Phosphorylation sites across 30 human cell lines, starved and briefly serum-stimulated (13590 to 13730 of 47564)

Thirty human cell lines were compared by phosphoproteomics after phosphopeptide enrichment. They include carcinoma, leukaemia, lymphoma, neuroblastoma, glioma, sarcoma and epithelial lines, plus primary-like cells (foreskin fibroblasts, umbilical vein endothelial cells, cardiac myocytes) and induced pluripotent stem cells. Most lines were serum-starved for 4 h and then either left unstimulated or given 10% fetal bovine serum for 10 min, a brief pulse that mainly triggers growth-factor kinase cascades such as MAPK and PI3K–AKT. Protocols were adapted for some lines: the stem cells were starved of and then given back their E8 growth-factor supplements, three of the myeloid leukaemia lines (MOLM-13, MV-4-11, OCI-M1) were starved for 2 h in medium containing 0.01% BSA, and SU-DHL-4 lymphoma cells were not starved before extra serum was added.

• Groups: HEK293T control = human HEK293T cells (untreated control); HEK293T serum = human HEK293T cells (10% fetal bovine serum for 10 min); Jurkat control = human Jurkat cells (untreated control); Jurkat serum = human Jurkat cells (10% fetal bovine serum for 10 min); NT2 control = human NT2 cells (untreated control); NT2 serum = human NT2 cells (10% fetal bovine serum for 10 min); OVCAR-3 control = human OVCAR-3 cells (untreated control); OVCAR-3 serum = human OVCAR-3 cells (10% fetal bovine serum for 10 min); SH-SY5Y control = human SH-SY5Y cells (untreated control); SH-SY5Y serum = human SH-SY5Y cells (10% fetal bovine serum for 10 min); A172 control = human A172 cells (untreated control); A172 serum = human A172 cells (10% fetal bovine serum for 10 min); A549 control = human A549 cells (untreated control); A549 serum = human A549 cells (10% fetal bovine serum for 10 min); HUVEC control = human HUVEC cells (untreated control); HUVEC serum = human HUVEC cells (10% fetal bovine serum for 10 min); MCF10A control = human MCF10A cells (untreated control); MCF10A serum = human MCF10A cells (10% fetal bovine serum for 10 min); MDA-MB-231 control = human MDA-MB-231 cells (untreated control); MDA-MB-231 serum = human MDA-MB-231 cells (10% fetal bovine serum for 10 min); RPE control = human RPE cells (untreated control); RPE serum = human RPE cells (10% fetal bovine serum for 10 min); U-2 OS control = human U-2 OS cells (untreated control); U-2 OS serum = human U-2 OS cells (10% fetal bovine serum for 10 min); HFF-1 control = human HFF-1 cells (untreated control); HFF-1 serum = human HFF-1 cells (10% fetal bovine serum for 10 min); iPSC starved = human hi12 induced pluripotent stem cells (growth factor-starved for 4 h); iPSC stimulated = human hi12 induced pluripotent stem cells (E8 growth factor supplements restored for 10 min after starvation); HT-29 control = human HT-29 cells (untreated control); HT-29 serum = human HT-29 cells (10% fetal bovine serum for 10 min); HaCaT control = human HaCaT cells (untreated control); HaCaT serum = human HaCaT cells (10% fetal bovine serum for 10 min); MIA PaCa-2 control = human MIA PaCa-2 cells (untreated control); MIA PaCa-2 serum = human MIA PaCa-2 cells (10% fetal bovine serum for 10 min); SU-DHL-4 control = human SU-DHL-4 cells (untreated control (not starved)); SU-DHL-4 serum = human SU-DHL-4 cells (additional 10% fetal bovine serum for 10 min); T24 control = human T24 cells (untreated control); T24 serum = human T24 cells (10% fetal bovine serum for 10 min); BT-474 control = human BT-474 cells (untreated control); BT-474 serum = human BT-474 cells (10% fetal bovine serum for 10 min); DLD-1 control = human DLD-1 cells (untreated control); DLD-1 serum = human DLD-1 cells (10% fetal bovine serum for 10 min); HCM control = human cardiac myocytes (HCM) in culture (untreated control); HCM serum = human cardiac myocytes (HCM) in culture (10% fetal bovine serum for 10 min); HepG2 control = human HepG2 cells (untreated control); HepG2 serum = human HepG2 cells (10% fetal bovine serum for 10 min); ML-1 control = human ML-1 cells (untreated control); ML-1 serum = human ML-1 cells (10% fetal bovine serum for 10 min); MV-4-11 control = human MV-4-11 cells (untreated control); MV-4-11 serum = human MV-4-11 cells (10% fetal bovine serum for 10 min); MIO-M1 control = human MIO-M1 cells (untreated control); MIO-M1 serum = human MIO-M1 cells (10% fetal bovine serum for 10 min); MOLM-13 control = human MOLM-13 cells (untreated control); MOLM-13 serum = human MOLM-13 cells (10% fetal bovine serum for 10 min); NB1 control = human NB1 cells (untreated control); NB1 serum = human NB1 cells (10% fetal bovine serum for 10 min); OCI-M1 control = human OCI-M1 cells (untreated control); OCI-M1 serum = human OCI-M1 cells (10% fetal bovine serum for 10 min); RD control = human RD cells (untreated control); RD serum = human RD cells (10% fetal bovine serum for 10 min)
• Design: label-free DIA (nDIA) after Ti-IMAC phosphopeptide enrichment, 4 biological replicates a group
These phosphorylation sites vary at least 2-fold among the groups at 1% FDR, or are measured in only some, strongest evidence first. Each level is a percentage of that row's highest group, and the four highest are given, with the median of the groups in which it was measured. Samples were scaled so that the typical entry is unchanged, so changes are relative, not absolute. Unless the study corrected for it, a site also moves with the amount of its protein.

• JUP T78 [P14923]  MCF10A control (100), MCF10A serum (56), HaCaT control (53), HaCaT serum (35), median of 12 (15)
• TACC1 S316 [O75410]  OCI-M1 serum (100), RPE serum (95), U-2 OS serum (85), DLD-1 serum (79), median of 38 (27)
• ARHGAP19 S422 [Q14CB8]  HEK293T control (100), HEK293T serum (95), Jurkat serum (79), Jurkat control (66), median of 54 (18)
• ZNF142 S1674 [P52746]  RD serum (100), OCI-M1 serum (95), OCI-M1 control (83), RD control (60), median of 36 (17)
• ARHGAP31 S1036 [Q2M1Z3]  U-2 OS control (100), U-2 OS serum (83), MDA-MB-231 serum (52), SH-SY5Y control (45), median of 22 (10)
• MEPCE S101 [Q7L2J0]  OCI-M1 control (100), OCI-M1 serum (83), HT-29 control (60), HT-29 serum (55), median of 58 (23)
• RFX1 S979 [P22670]  BT-474 control (100), BT-474 serum (80), OCI-M1 control (71), OCI-M1 serum (57), median of 28 (29)
• KIF14 T81 [Q15058]  NB1 control (100), HaCaT serum (78), RD serum (62), NB1 serum (55), median of 42 (16)
• CTTN S426 [Q14247]  RPE serum (100), HFF-1 serum (92), HCM serum (64), HFF-1 control (62), median of 44 (20)
• ACIN1 S482 [Q9UKV3]  RPE control (100), RPE serum (91), MDA-MB-231 serum (83), HUVEC control (82), median of 48 (41)
• TACC1 T257 [O75410]  MIO-M1 serum (100), A549 serum (97), HCM serum (87), DLD-1 serum (87), median of 40 (36)
• PTPN21 S616 [Q16825]  RPE control (100), HFF-1 control (98), HFF-1 serum (85), U-2 OS serum (80), median of 42 (23)
• TSC1 S332 [Q92574]  NB1 control (100), RD serum (92), BT-474 serum (87), NB1 serum (86), median of 44 (36)
• AHNAK S3416 [Q09666]  HCM control (100), HFF-1 control (92), HCM serum (62), ML-1 serum (54), median of 40 (17)
• PRR12 Y266 [Q9ULL5]  iPSC starved (100), HT-29 control (77), HT-29 serum (73), SH-SY5Y control (68), median of 40 (18)
• MAP1B S1362 [P46821]  HCM serum (100), MIO-M1 serum (78), HCM control (52), HFF-1 serum (29), median of 22 (4)
• LSM11 S15 [P83369]  HEK293T control (100), SU-DHL-4 control (77), SU-DHL-4 serum (71), HEK293T serum (64), median of 56 (14)
• CCDC120 S302 [Q96HB5]  HT-29 serum (100), HT-29 control (98), BT-474 control (74), BT-474 serum (70), median of 42 (15)
• DIP2C S89 [Q9Y2E4]  HFF-1 control (100), HFF-1 serum (90), A172 serum (38), A172 control (30), median of 42 (6)
• PPM1H S221 [Q9ULR3]  HT-29 control (100), HepG2 serum (89), HepG2 control (87), Jurkat serum (72), median of 40 (31)
• PIK3AP1 S682 [Q6ZUJ8]  MV-4-11 serum (100), SU-DHL-4 control (91), MV-4-11 control (83), SU-DHL-4 serum (56), median of 18 (8)
• MYO19 S685 [Q96H55]  BT-474 serum (100), NB1 control (94), NB1 serum (92), HT-29 serum (80), median of 48 (22)
• KMT2A S2167 [Q03164]  HT-29 control (100), HT-29 serum (97), MV-4-11 serum (92), HaCaT control (84), median of 60 (47)
• PPP1R13L S74 [Q8WUF5]  HaCaT control (100), HaCaT serum (67), MCF10A control (54), HT-29 control (32), median of 18 (9)
• CENPC S763 [Q03188]  BT-474 control (100), BT-474 serum (91), OCI-M1 control (74), OCI-M1 serum (63), median of 36 (27)
• DDX3Y S592 [O15523]  HUVEC serum (100), SU-DHL-4 control (82), SU-DHL-4 serum (70), iPSC starved (65), median of 54 (12)
• RBM4B S338 [Q9BQ04]  HepG2 control (100), NT2 control (90), HepG2 serum (86), iPSC starved (80), median of 40 (22)
• SLC30A6 T391 [Q6NXT4]  SH-SY5Y control (100), SH-SY5Y serum (97), A172 serum (53), A172 control (35), median of 36 (8)
• EIF2B4 S191 [Q9UI10]  HepG2 serum (100), HepG2 control (91), HCM control (73), HCM serum (73), median of 58 (16)
• ARHGAP29 S176 [Q52LW3]  MDA-MB-231 control (100), HUVEC control (86), OVCAR-3 serum (83), OVCAR-3 control (81), median of 34 (14)
• CTNND1 S899 [O60716]  HaCaT control (100), HT-29 serum (99), HT-29 control (92), HaCaT serum (68), median of 52 (14)
• SOS1 S757 [Q07889]  OCI-M1 serum (100), OCI-M1 control (99), A172 serum (57), A172 control (44), median of 60 (9)
• MEF2C S468 [Q06413]  MOLM-13 serum (100), MV-4-11 serum (97), MV-4-11 control (92), MOLM-13 control (90), median of 14 (21)
• UBAP1 S146 [Q9NZ09]  HCM serum (100), HFF-1 serum (57), NB1 serum (49), RPE serum (47), median of 60 (16)
• RALGPS2 S343 [Q86X27]  HCM control (100), RD serum (97), RD control (97), HCM serum (65), median of 48 (16)
• ITGB5 S779 [P18084]  RPE serum (100), RPE control (97), ML-1 control (48), ML-1 serum (42), median of 26 (11)
• PRR5 S386 [P85299]  HFF-1 serum (100), BT-474 control (25), HFF-1 control (21), RD control (19), median of 16 (4)
• SHKBP1 S628 [Q8TBC3]  HUVEC control (100), MV-4-11 control (64), MV-4-11 serum (52), HUVEC serum (45), median of 38 (12)
• NUP35 S55 [Q8NFH5]  HepG2 serum (100), HepG2 control (91), MIO-M1 serum (77), A172 control (73), median of 58 (29)
• MAP1B S1522 [P46821]  MIO-M1 control (100), NB1 serum (98), MIO-M1 serum (95), NB1 control (94), median of 28 (21)
• CEP120 S384 [Q8N960]  SU-DHL-4 control (100), SU-DHL-4 serum (81), MV-4-11 serum (78), MCF10A control (77), median of 38 (30)
• CASP8AP2 S1368 [Q9UKL3]  MOLM-13 control (100), MV-4-11 serum (89), MV-4-11 control (79), Jurkat serum (77), median of 38 (13)
• IQGAP2 S685 [Q13576]  HepG2 serum (100), HepG2 control (86), NB1 serum (31), NB1 control (29), median of 34 (5)
• GRAP2 T262 [O75791]  Jurkat control (100), Jurkat serum (75), OCI-M1 serum (67), OCI-M1 control (64), median of 6 (64)
• CDS2 S33 [O95674]  MIA PaCa-2 control (100), MIA PaCa-2 serum (99), Jurkat serum (86), SU-DHL-4 serum (82), median of 20 (23)
• PROSER2 T45 [Q86WR7]  A172 serum (100), MCF10A serum (76), MCF10A control (75), DLD-1 control (73), median of 30 (11)
• MRPL55 S85 [Q7Z7F7]  HUVEC serum (100), HUVEC control (86), RPE serum (74), RPE control (69), median of 18 (14)
• RANBP2 S955 [P49792]  SU-DHL-4 control (100), SU-DHL-4 serum (92), A549 serum (91), MOLM-13 serum (91), median of 60 (26)
• RASAL2 S663 [Q9UJF2]  RPE serum (100), T24 serum (97), HaCaT serum (70), OVCAR-3 serum (64), median of 48 (17)
• PSMD8 T295 [P48556]  OCI-M1 control (100), OCI-M1 serum (93), MIA PaCa-2 serum (63), MIA PaCa-2 control (56), median of 60 (26)
• MCM6 S13 [Q14566]  U-2 OS control (100), U-2 OS serum (99), SU-DHL-4 serum (95), NT2 serum (93), median of 60 (41)
• MEX3A S308 [A1L020]  SH-SY5Y serum (100), iPSC stimulated (79), NB1 serum (71), OVCAR-3 serum (61), median of 38 (10)
• GNB1 S2 [P62873]  NB1 control (100), HepG2 control (98), MV-4-11 control (97), SH-SY5Y serum (95), median of 56 (19)
• ZKSCAN8 S12 [Q15776]  NB1 serum (100), NB1 control (85), HepG2 serum (77), HepG2 control (74), median of 60 (20)
• MYBBP1A S1290 [Q9BQG0]  Jurkat serum (100), Jurkat control (95), OCI-M1 control (60), MOLM-13 control (49), median of 36 (12)
• LARP1B S363 [Q659C4]  HUVEC serum (100), HUVEC control (92), RPE serum (66), MCF10A serum (53), median of 46 (29)
• RUNX2 S247 [Q13950]  MV-4-11 control (100), MOLM-13 serum (100), MOLM-13 control (95), MV-4-11 serum (80), median of 18 (6)
• CEP72 S318 [Q9P209]  Jurkat control (100), Jurkat serum (98), A549 serum (90), A549 control (89), median of 48 (12)
• ANKS6 S660 [Q68DC2]  HEK293T control (100), A172 serum (59), Jurkat serum (43), A172 control (41), median of 12 (11)
• NUP98 S623 [P52948]  U-2 OS serum (100), MIA PaCa-2 serum (87), Jurkat serum (78), MIA PaCa-2 control (70), median of 60 (23)
• ELK1 S196 [P19419]  T24 control (100), MIA PaCa-2 control (97), MIA PaCa-2 serum (93), HT-29 serum (88), median of 38 (27)
• MGA S1457 [Q8IWI9]  SH-SY5Y control (100), iPSC starved (100), HEK293T control (93), SH-SY5Y serum (90), median of 56 (42)
• COQ9 S78 [O75208]  MOLM-13 control (100), MOLM-13 serum (97), U-2 OS serum (78), DLD-1 control (71), median of 46 (38)
• PACS1 S28 [Q6VY07]  HUVEC serum (100), HFF-1 control (88), HUVEC control (84), T24 control (76), median of 48 (14)
• LOC114841035 T152 [A0A494C030]  A172 serum (100), A172 control (96), MIO-M1 serum (69), MIO-M1 control (51), median of 60 (16)
• EPC2 S754 [Q52LR7]  HEK293T serum (100), HEK293T control (95), MV-4-11 serum (86), MV-4-11 control (84), median of 32 (30)
• ZNF687 S275 [Q8N1G0]  HT-29 control (100), OVCAR-3 serum (94), MIA PaCa-2 control (87), T24 serum (85), median of 40 (30)
• SLC20A1 S269 [Q8WUM9]  OCI-M1 control (100), U-2 OS control (83), A172 control (82), OCI-M1 serum (80), median of 44 (22)
• PRKAR2A S58 [P13861]  HCM serum (100), MIO-M1 serum (74), ML-1 serum (61), MCF10A serum (54), median of 60 (13)
• ABCB1 S661 [P08183]  HepG2 control (100), HepG2 serum (97), SH-SY5Y serum (69), SH-SY5Y control (58), median of 14 (38)
• MDC1 S1068 [Q14676]  MOLM-13 serum (100), MOLM-13 control (99), MV-4-11 serum (98), OCI-M1 serum (80), median of 52 (11)
• MAP3K9 S917 [P80192]  MCF10A control (100), MCF10A serum (96), U-2 OS serum (41), U-2 OS control (40), median of 46 (14)
• RELL1 S109 [Q8IUW5]  U-2 OS serum (100), U-2 OS control (75), MDA-MB-231 serum (46), A172 serum (45), median of 56 (8)
• CDCA2 S591 [Q69YH5]  MOLM-13 serum (100), MOLM-13 control (97), DLD-1 serum (86), SU-DHL-4 control (71), median of 58 (22)
• MRTFA T573 [Q969V6]  U-2 OS serum (100), HFF-1 serum (98), U-2 OS control (92), NB1 serum (91), median of 50 (32)
• PHKB S27 [Q93100]  MCF10A serum (100), MIA PaCa-2 serum (99), HaCaT serum (82), HepG2 control (78), median of 60 (17)
• NOLC1 S508 [Q14978]  HaCaT control (100), OCI-M1 control (89), OCI-M1 serum (82), HaCaT serum (78), median of 58 (29)
• RBBP4 S110 [Q09028]  HepG2 control (100), HepG2 serum (85), NT2 control (68), SH-SY5Y control (65), median of 58 (22)
• EIF3H S290 [O15372]  OVCAR-3 serum (100), iPSC stimulated (74), ML-1 serum (74), OVCAR-3 control (72), median of 60 (17)
• HECTD4 S1075 [Q9Y4D8]  HCM serum (100), NB1 serum (87), MIO-M1 serum (77), ML-1 serum (74), median of 58 (19)
• GMPR2 S28 [Q9P2T1]  SU-DHL-4 control (100), SU-DHL-4 serum (90), MCF10A control (36), OVCAR-3 control (33), median of 50 (14)
• HYCC2 S491 [Q8IXS8]  MIA PaCa-2 serum (100), MIA PaCa-2 control (96), BT-474 control (92), BT-474 serum (87), median of 26 (52)
• CCNL1 S374 [Q9UK58]  SU-DHL-4 control (100), MIA PaCa-2 serum (83), SU-DHL-4 serum (77), HT-29 serum (72), median of 54 (13)
• CFDP1 S116 [Q9UEE9]  SH-SY5Y serum (100), HEK293T serum (99), iPSC stimulated (85), NT2 serum (84), median of 40 (24)
• BCL9L S915 [Q86UU0]  MDA-MB-231 serum (100), RPE serum (81), MIO-M1 serum (77), T24 serum (65), median of 58 (15)
• MAPRE2 S253 [Q15555]  SU-DHL-4 control (100), SU-DHL-4 serum (89), HUVEC control (34), HepG2 control (26), median of 42 (6)
• RTN4 S184 [Q9NQC3]  HCM serum (100), HCM control (94), HUVEC control (67), RD control (59), median of 52 (9)
• PLEKHA6 S32 [Q9Y2H5]  BT-474 control (100), HepG2 serum (58), SH-SY5Y control (54), HT-29 control (45), median of 30 (7)
• SFSWAP S834 [Q12872]  SU-DHL-4 control (100), SU-DHL-4 serum (100), HUVEC control (97), NT2 control (96), median of 60 (52)
• TMEM209 Y203 [Q96SK2]  MOLM-13 serum (100), DLD-1 serum (82), MV-4-11 serum (69), RD serum (67), median of 52 (16)
• CRYBG2 S228 [Q8N1P7]  DLD-1 control (100), DLD-1 serum (88), HaCaT control (61), MCF10A control (25), median of 20 (6)
• AHNAK S3409 [Q09666]  ML-1 control (100), ML-1 serum (80), HCM control (78), HCM serum (70), median of 8 (<1)
• PARD6G S359 [Q9BYG4]  U-2 OS control (100), U-2 OS serum (53), MDA-MB-231 serum (20), HaCaT control (15), median of 22 (5)
• GIGYF1 S538 [O75420]  MIA PaCa-2 serum (100), MIA PaCa-2 control (78), HFF-1 control (70), A549 control (65), median of 60 (25)
• ARAF S157 [P10398]  HFF-1 control (100), BT-474 serum (78), HUVEC control (75), BT-474 control (69), median of 60 (22)
• HTT S1199 [P42858]  NB1 control (100), NB1 serum (100), NT2 control (76), NT2 serum (70), median of 60 (26)
• SLC39A14 S311 [Q15043]  HepG2 serum (100), HepG2 control (75), iPSC stimulated (65), iPSC starved (57), median of 60 (7)
• USP6NL S680 [Q92738]  SH-SY5Y serum (100), SH-SY5Y control (79), A549 control (67), HT-29 control (57), median of 58 (28)
• CDR2L S179 [Q86X02]  OVCAR-3 control (100), HFF-1 serum (97), A172 control (81), HaCaT serum (78), median of 44 (43)
• FBRSL1 S728 [Q9HCM7]  BT-474 serum (100), OCI-M1 serum (44), BT-474 control (44), NB1 serum (37), median of 30 (8)
• AHNAK S4360 [Q09666]  HFF-1 serum (100), MCF10A serum (66), A172 serum (63), OVCAR-3 serum (58), median of 40 (14)
• SP110 S380 [Q9HB58]  HT-29 control (100), HT-29 serum (94), HCM control (84), HCM serum (83), median of 58 (39)
• PI4KB S511 [Q9UBF8]  MCF10A control (100), MCF10A serum (78), NB1 serum (75), HFF-1 control (73), median of 60 (23)
• TMEM266 S28 [Q2M3C6]  NT2 control (100), NT2 serum (84), HEK293T control (63), HEK293T serum (60), median of 12 (11)
• TPRN S362 [Q4KMQ1]  A172 control (100), A172 serum (98), BT-474 serum (77), DLD-1 serum (68), median of 30 (30)
• UBE4B S803 [O95155]  U-2 OS control (100), OCI-M1 control (98), OCI-M1 serum (97), U-2 OS serum (85), median of 58 (31)
• IMPDH2 S122 [P12268]  OCI-M1 serum (100), MV-4-11 serum (99), OCI-M1 control (98), MDA-MB-231 serum (89), median of 60 (28)
• USP8 S452 [P40818]  DLD-1 serum (100), HFF-1 serum (98), T24 serum (98), HCM serum (89), median of 58 (27)
• BRIP1 S1237 [Q9BX63]  SH-SY5Y serum (100), HEK293T serum (58), SH-SY5Y control (49), NT2 serum (44), median of 38 (19)
• ASAP1 S1041 [Q9ULH1]  HCM serum (100), HCM control (76), HFF-1 serum (65), RPE serum (60), median of 56 (11)
• NECTIN2 Y513 [Q92692]  DLD-1 control (100), iPSC stimulated (93), iPSC starved (89), DLD-1 serum (78), median of 38 (27)
• ESYT1 S324 [Q9BSJ8]  OCI-M1 serum (100), NB1 control (95), HCM control (93), NB1 serum (89), median of 60 (37)
• OSBPL3 S251 [Q9H4L5]  HFF-1 control (100), HFF-1 serum (99), T24 control (38), MIA PaCa-2 serum (35), median of 56 (16)
• CRMP1 T509 [Q14194]  NB1 serum (100), NB1 control (85), SH-SY5Y serum (24), SH-SY5Y control (23), median of 16 (7)
• DDX19A S85 [Q9NUU7]  MV-4-11 serum (100), MOLM-13 serum (81), MV-4-11 control (73), MOLM-13 control (69), median of 36 (12)
• ENPP1 S34 [P22413]  MIO-M1 serum (100), HepG2 serum (38), HepG2 control (29), MDA-MB-231 serum (13), median of 16 (5)
• KLC3 S497 [Q6P597]  MCF10A control (100), OVCAR-3 control (73), MCF10A serum (71), DLD-1 control (62), median of 30 (10)
• KDM2B S1049 [Q8NHM5]  MV-4-11 serum (100), NT2 serum (87), MV-4-11 control (83), iPSC stimulated (81), median of 34 (13)
• CEP44 S331 [Q9C0F1]  NB1 serum (100), NB1 control (90), SH-SY5Y control (24), A172 serum (14), median of 40 (4)
• CEP350 S1061 [Q5VT06]  OCI-M1 control (100), MOLM-13 control (90), MOLM-13 serum (77), OCI-M1 serum (77), median of 46 (26)
• DCTPP1 S85 [Q9H773]  A549 serum (100), A549 control (99), SU-DHL-4 control (99), SU-DHL-4 serum (95), median of 60 (45)
• BLTP1 T3996 [Q2LD37]  HepG2 serum (100), HepG2 control (75), HCM serum (65), ML-1 serum (57), median of 22 (36)
• CLASP2 S404 [O75122]  NB1 control (100), NB1 serum (68), SH-SY5Y control (38), SH-SY5Y serum (38), median of 12 (<1)
• FARP2 S446 [O94887]  HFF-1 serum (100), HCM serum (60), A549 serum (39), BT-474 serum (23), median of 24 (7)
• TNFAIP2 S637 [Q03169]  ML-1 serum (100), HFF-1 serum (76), OVCAR-3 serum (72), ML-1 control (50), median of 24 (7)
• ZFYVE26 S1893 [Q68DK2]  SU-DHL-4 control (100), U-2 OS control (73), SU-DHL-4 serum (69), MDA-MB-231 serum (67), median of 50 (23)
• NUP107 S4 [P57740]  NT2 serum (100), NT2 control (100), iPSC stimulated (78), T24 control (68), median of 56 (17)
• PHGDH S371 [O43175]  HepG2 serum (100), HepG2 control (75), MOLM-13 control (52), MOLM-13 serum (47), median of 46 (8)
• DDHD1 S8 [Q8NEL9]  HEK293T control (100), MDA-MB-231 control (96), SH-SY5Y control (92), HFF-1 control (89), median of 44 (43)
• ZGRF1 S877 [Q86YA3]  SH-SY5Y control (100), SH-SY5Y serum (90), NT2 control (86), HEK293T control (65), median of 34 (18)
• LARP1B S900 [Q659C4]  HFF-1 control (100), RPE control (90), HUVEC control (85), HUVEC serum (78), median of 60 (20)
• EML4 S134 [Q9HC35]  HT-29 serum (100), HT-29 control (100), SU-DHL-4 control (76), SU-DHL-4 serum (67), median of 32 (6)
• ZXDA S34 [P98168]  BT-474 serum (100), NB1 serum (82), NB1 control (56), U-2 OS serum (48), median of 54 (11)
• ELOA S516 [Q14241]  Jurkat control (100), iPSC stimulated (100), Jurkat serum (99), MIA PaCa-2 control (93), median of 56 (28)
• DBNDD1 S121 [Q9H9R9]  MCF10A serum (100), MIO-M1 serum (89), A549 serum (74), HepG2 serum (66), median of 24 (6)
• TOPBP1 T848 [Q92547]  HEK293T control (100), HEK293T serum (98), SH-SY5Y control (95), DLD-1 serum (87), median of 46 (16)
• GRB10 T422 [Q13322]  iPSC starved (100), RD serum (88), RD control (86), iPSC stimulated (82), median of 30 (29)
• DIP2B S53 [Q9P265]  HaCaT control (100), HaCaT serum (93), MOLM-13 serum (61), MOLM-13 control (53), median of 54 (10)
• NCOA6 S1481 [Q14686]  BT-474 serum (100), NB1 serum (68), HCM serum (56), DLD-1 serum (54), median of 60 (20)
• RPLP0 Y24 [P05388]  HEK293T serum (100), MOLM-13 control (91), MOLM-13 serum (89), HEK293T control (82), median of 44 (35)
• DOCK6 S40 [Q96HP0]  HUVEC control (100), HUVEC serum (84), MCF10A serum (79), MIA PaCa-2 serum (79), median of 16 (35)